Tyrosine phosphorylation in osimertinib-sensitive H1975 lung adenocarcinoma cells and two osimertinib-resistant derivatives

H1975 is a human lung adenocarcinoma line carrying the activating EGFR L858R mutation together with the T790M gatekeeper mutation, so it responds to third-generation irreversible EGFR inhibitors such as osimertinib. AZR3 and AZR4 are osimertinib-resistant derivatives of H1975. They were kept in the drug until three days before the experiment, and all three lines were then given DMSO for one hour. Proteins from the SILAC-labelled lines were mixed, digested, and enriched for phosphotyrosine peptides with an antibody.

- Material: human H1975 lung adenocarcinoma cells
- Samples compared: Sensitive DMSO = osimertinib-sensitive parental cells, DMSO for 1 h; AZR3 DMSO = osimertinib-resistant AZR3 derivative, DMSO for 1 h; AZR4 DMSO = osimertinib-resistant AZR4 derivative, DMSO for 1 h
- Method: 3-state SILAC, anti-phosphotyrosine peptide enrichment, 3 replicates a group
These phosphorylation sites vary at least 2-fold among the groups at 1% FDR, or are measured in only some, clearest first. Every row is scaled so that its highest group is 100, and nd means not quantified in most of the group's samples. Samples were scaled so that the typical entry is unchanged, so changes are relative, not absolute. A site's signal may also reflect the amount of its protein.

- SHC1 Y427 SHC-transforming protein 1 [P29353]: Sensitive DMSO = 100, AZR3 DMSO = nd, AZR4 DMSO = 2
- MAPK1 Y187 Mitogen-activated protein kinase 1 [P28482]: Sensitive DMSO = 100, AZR3 DMSO = 8, AZR4 DMSO = 4
- EGFR Y1197 Epidermal growth factor receptor [P00533]: Sensitive DMSO = 100, AZR3 DMSO = 7, AZR4 DMSO = 4
- EPB41L2 Y623 Band 4.1-like protein 2 [O43491]: Sensitive DMSO = 100, AZR3 DMSO = 61, AZR4 DMSO = 7
- CTNND1 Y904 Catenin delta-1 [O60716]: Sensitive DMSO = 100, AZR3 DMSO = 9, AZR4 DMSO = 21
- TGFB1I1 Y60 Transforming growth factor beta-1-induced transcript 1 protein [O43294]: Sensitive DMSO = 13, AZR3 DMSO = 100, AZR4 DMSO = 23
- PSMA3 S250 Proteasome subunit alpha type-3 [P25788]: Sensitive DMSO = 15, AZR3 DMSO = 14, AZR4 DMSO = 100
- BCS1L Y181 Mitochondrial chaperone BCS1 [Q9Y276]: Sensitive DMSO = 100, AZR3 DMSO = 12, AZR4 DMSO = 58
- DENND2B Y501 DENN domain-containing protein 2B [P78524]: Sensitive DMSO = 23, AZR3 DMSO = 100, AZR4 DMSO = 50
- SIRPA Y496 Tyrosine-protein phosphatase non-receptor type substrate 1 [P78324]: Sensitive DMSO = 100, AZR3 DMSO = 22, AZR4 DMSO = 20
- MAPK8/MAPK10 Y185 Mitogen-activated protein kinase 8 [P45983]: Sensitive DMSO = 37, AZR3 DMSO = 100, AZR4 DMSO = 35
- RPS27L/RPS27 Y31 Ribosomal protein eS27-like [Q71UM5]: Sensitive DMSO = 100, AZR3 DMSO = 37, AZR4 DMSO = 76
- MYH9 Y1408 Myosin-9 [P35579]: Sensitive DMSO = 42, AZR3 DMSO = 100, AZR4 DMSO = 86

EGFR Y1197 and the ERK2 activation-loop site MAPK1 Y187 are highest in the parental cells and much lower in both resistant lines. SHC1 Y427 is also far lower in AZR4 than in the parental cells (it was not measured in AZR3). Together these point to weaker EGFR–SHC–ERK signalling once resistance is established. AZR3 instead shows higher phosphorylation of the JNK activation-loop tyrosine (MAPK8/MAPK10 Y185) and of the focal adhesion adaptor TGFB1I1 (Hic-5) Y60. The two resistant lines were derived separately and differ from each other at several sites, so some of these differences may reflect the individual lines rather than a shared resistance mechanism.